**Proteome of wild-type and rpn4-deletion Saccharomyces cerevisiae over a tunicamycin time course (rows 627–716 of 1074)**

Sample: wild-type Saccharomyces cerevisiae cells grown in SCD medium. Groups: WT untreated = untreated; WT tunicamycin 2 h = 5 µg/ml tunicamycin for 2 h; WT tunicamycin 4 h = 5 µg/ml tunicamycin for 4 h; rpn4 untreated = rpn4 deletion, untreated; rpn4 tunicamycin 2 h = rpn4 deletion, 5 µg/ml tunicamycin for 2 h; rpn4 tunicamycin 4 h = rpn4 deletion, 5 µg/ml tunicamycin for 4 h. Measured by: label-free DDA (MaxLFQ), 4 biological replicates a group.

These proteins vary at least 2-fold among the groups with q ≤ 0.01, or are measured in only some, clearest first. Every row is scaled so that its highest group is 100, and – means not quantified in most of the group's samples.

| symbol | description | WT untreated | WT tunicamycin 2 h | WT tunicamycin 4 h | rpn4 untreated | rpn4 tunicamycin 2 h | rpn4 tunicamycin 4 h |
| --- | --- | --- | --- | --- | --- | --- | --- |
| PDR15 | ATP-dependent permease PDR15 | 35 | 36 | 31 | 100 | 99 | 88 |
| RRB1 | Ribosome assembly protein RRB1 | 100 | 84 | 47 | 78 | 68 | 48 |
| COS10 | Protein COS10 | – | 13 | 62 | – | 19 | 100 |
| UTP21 | U3 small nucleolar RNA-associated protein 21 | 100 | 83 | 53 | 79 | 68 | 39 |
| NOP53 | Ribosome biogenesis protein NOP53 | 100 | 82 | 33 | 68 | 61 | 40 |
| PIC2 | Mitochondrial phosphate carrier protein 2 | 71 | 47 | 100 | 7 | 46 | 75 |
| GCV2 | Glycine dehydrogenase (decarboxylating), mitochondrial | 72 | 71 | 45 | 91 | 100 | 85 |
| EMP46 | Protein EMP46 | 22 | 26 | 100 | 24 | 33 | 82 |
| BUD22 | Bud site selection protein 22 | 100 | 87 | 26 | 56 | 94 | 34 |
| DSD1 | D-serine dehydratase | 44 | 47 | 100 | 56 | 69 | 96 |
| PEX6 | Peroxisomal ATPase PEX6 | 20 | 13 | 66 | 35 | 49 | 100 |
| NOP56 | Nucleolar protein 56 | 100 | 96 | 59 | 81 | 70 | 50 |
| RPL27B/RPL27A | Large ribosomal subunit protein eL27B | 100 | 94 | 58 | 75 | 70 | 48 |
| CDS1 | Phosphatidate cytidylyltransferase | 100 | 80 | 55 | 78 | 71 | 50 |
| RPT4 | 26S proteasome subunit RPT4 | 74 | 78 | 100 | 50 | 54 | 63 |
| YBR287W | Uncharacterized transporter YBR287W | 43 | 58 | 100 | 43 | 68 | 89 |
| YSC83 | UPF0744 protein YSC83 | 25 | 33 | 100 | 32 | 52 | 96 |
| YVH1 | Tyrosine-protein phosphatase YVH1 | 100 | 93 | 51 | 67 | 60 | 37 |
| ATG15 | Putative lipase ATG15 | 20 | 37 | 85 | 25 | 30 | 100 |
| PAM18 | Mitochondrial import inner membrane translocase subunit TIM14 | 95 | 72 | 45 | 100 | 90 | 65 |
| YGR130C | Uncharacterized protein YGR130C | 68 | 80 | 45 | 81 | 100 | 90 |
| DRE2 | Fe-S cluster assembly protein DRE2 | 98 | 100 | 44 | 94 | 87 | 42 |
| NOP7 | Pescadillo homolog | 100 | 88 | 48 | 62 | 56 | 47 |
| DUF1 | DUB-associated factor 1 | 12 | – | 83 | 21 | 33 | 100 |
| RPL21A | Large ribosomal subunit protein eL21A | 100 | 93 | 55 | 79 | 71 | 45 |
| ATG33 | Autophagy-related protein 33 | 31 | 35 | 77 | 44 | 60 | 100 |
| COQ6 | Ubiquinone biosynthesis monooxygenase COQ6, mitochondrial | 17 | 46 | 83 | 43 | 63 | 100 |
| RRP9 | Ribosomal RNA-processing protein 9 | 100 | 83 | 46 | 70 | 59 | 46 |
| IRA2 | Inhibitory regulator protein IRA2 | 20 | 26 | 33 | 100 | 96 | 68 |
| RPS25A | Small ribosomal subunit protein eS25A | 100 | 89 | 52 | 74 | 66 | 46 |
| ELP3 | Elongator complex protein 3 | 100 | 82 | 55 | 74 | 66 | 49 |
| MAP1 | Methionine aminopeptidase 1 | 100 | 84 | 48 | 82 | 73 | 47 |
| YPK3 | Serine/threonine-protein kinase YPK3 | 100 | 98 | 33 | 80 | 78 | 45 |
| PRE6 | Proteasome subunit alpha type-4 | 86 | 92 | 100 | 50 | 58 | 63 |
| ALK1 | Serine/threonine-protein kinase Haspin homolog ALK1 | 10 | – | – | 100 | 85 | 15 |
| GLN1 | Glutamine synthetase | 99 | 90 | 50 | 100 | 88 | 57 |
| YPL067C | Uncharacterized protein YPL067C | 40 | 45 | 99 | 59 | 64 | 100 |
| CDC34 | Ubiquitin-conjugating enzyme E2-34 kDa | 69 | 66 | 39 | 88 | 100 | 81 |
| LYP1 | Lysine-specific permease | 100 | 96 | 39 | 87 | 87 | 39 |
| UFD1 | Ubiquitin fusion degradation protein 1 | 46 | 60 | 100 | 27 | 34 | 52 |
| YJR142W | Uncharacterized protein YJR142W | 43 | 51 | 95 | 66 | 79 | 100 |
| SWA2 | Auxilin-like clathrin uncoating factor SWA2 | 38 | 60 | 100 | 42 | 56 | 79 |
| GDI1 | Rab GDP-dissociation inhibitor | 49 | 60 | 100 | 60 | 65 | 88 |
| GID8 | GID complex subunit 8 | 32 | 44 | 100 | 65 | 73 | 89 |
| SAS10 | Something about silencing protein 10 | 100 | 91 | 42 | 57 | 52 | 34 |
| RPS12 | Small ribosomal subunit protein eS12 | 100 | 99 | 56 | 79 | 67 | 48 |
| PHO8 | Repressible alkaline phosphatase | 49 | 52 | 100 | 54 | 58 | 90 |
| MPP10 | U3 small nucleolar RNA-associated protein MPP10 | 100 | 81 | 43 | 65 | 57 | 38 |
| ATG18 | Autophagy-related protein 18 | 25 | 30 | 100 | 34 | 40 | 58 |
| YCR043C | Uncharacterized protein YCR043C | 100 | 90 | 42 | 78 | 80 | 39 |
| RPL16B | Large ribosomal subunit protein uL13B | 100 | 100 | 56 | 76 | 70 | 49 |
| RPL36A | Large ribosomal subunit protein eL36A | 100 | 95 | 56 | 78 | 69 | 47 |
| SKG6 | Protein SKG6 | 100 | 46 | 19 | 41 | 44 | 23 |
| DPH2 | 2-(3-amino-3-carboxypropyl)histidine synthase subunit 2 | 100 | 79 | 47 | 73 | 61 | 44 |
| CHS1 | Chitin synthase 1 | 49 | 66 | 100 | 53 | 64 | 93 |
| GCV1 | Aminomethyltransferase, mitochondrial | 47 | 54 | 46 | 73 | 85 | 100 |
| YBR242W | 5'-deoxynucleotidase YBR242W | 100 | 78 | 37 | 84 | 74 | 51 |
| RPL2B/RPL2A | Large ribosomal subunit protein uL2B | 100 | 93 | 51 | 68 | 70 | 42 |
| ROY1 | Non-SCF-type F-box protein ROY1 | 45 | 54 | 84 | 65 | 71 | 100 |
| SRP40 | Suppressor protein SRP40 | 100 | 56 | – | 28 | 23 | – |
| PTK2 | Serine/threonine-protein kinase PTK2/STK2 | 48 | 62 | 100 | 61 | 65 | 90 |
| HSP150 | Cell wall mannoprotein HSP150 | 82 | 69 | 28 | 100 | 75 | 67 |
| ENP2 | Ribosome biogenesis protein ENP2 | 100 | 79 | 35 | 59 | 43 | 33 |
| SSB2 | Ribosome-associated molecular chaperone SSB2 | 100 | 92 | 49 | 67 | 75 | 46 |
| DBP6 | ATP-dependent RNA helicase DBP6 | 100 | 90 | 55 | 69 | 58 | 40 |
| PWP2 | Periodic tryptophan protein 2 | 100 | 82 | 51 | 73 | 59 | 45 |
| FET3 | Iron transport multicopper oxidase FET3 | 100 | 79 | 34 | 87 | 71 | 43 |
| RPL18B/RPL18A | Large ribosomal subunit protein eL18B | 100 | 90 | 54 | 71 | 68 | 42 |
| PUP2 | Proteasome subunit alpha type-5 | 87 | 91 | 100 | 50 | 52 | 66 |
| ROT1 | Protein ROT1 | 41 | 43 | 100 | 43 | 44 | 60 |
| UTP14 | U3 small nucleolar RNA-associated protein 14 | 100 | 94 | 41 | 66 | 51 | 40 |
| PIR1 | Cell wall mannoprotein PIR1 | 74 | 67 | 29 | 75 | 100 | 49 |
| TIF3 | Eukaryotic translation initiation factor 4B | 100 | 87 | 58 | 65 | 69 | 49 |
| RIB1 | GTP cyclohydrolase-2 | 47 | 68 | 80 | 74 | 89 | 100 |
| APT2 | Adenine phosphoribosyltransferase 2 | 81 | 62 | 27 | 100 | 87 | 57 |
| DAL3 | Ureidoglycolate lyase | 67 | 54 | 32 | 85 | 100 | 54 |
| MIX14 | Mitochondrial intermembrane space cysteine motif-containing protein MIX14 | 30 | 26 | 79 | 69 | 73 | 100 |
| UTP20 | U3 small nucleolar RNA-associated protein 20 | 100 | 92 | 60 | 83 | 68 | 50 |
| LAM5 | Membrane-anchored lipid-binding protein LAM5 | 28 | 17 | 96 | 23 | 43 | 100 |
| RPT3 | 26S proteasome regulatory subunit 6B homolog | 73 | 91 | 100 | 48 | 61 | 75 |
| VHS3 | Phosphopantothenoylcysteine decarboxylase subunit VHS3 | 27 | 44 | 100 | 45 | 50 | 82 |
| HUA1 | Proline-rich protein HUA1 | 30 | 45 | 100 | 30 | 46 | 92 |
| TIF35 | Eukaryotic translation initiation factor 3 subunit G | 100 | 88 | 49 | 76 | 69 | 49 |
| CIS3 | Cell wall mannoprotein CIS3 | 32 | 66 | 83 | 68 | 76 | 100 |
| LCB5 | Sphingoid long chain base kinase 5 | 37 | 36 | 100 | 29 | 43 | 77 |
| STE18 | Guanine nucleotide-binding protein subunit gamma | 74 | 74 | 35 | 88 | 100 | 60 |
| PRE5 | Proteasome subunit alpha type-6 | 72 | 83 | 100 | 48 | 53 | 59 |
| RPS15 | Small ribosomal subunit protein uS19 | 100 | 92 | 44 | 69 | 65 | 44 |
| RPS20 | Small ribosomal subunit protein uS10 | 100 | 90 | 55 | 74 | 66 | 48 |
| BFR2 | Protein BFR2 | 100 | 84 | 50 | 71 | 59 | 48 |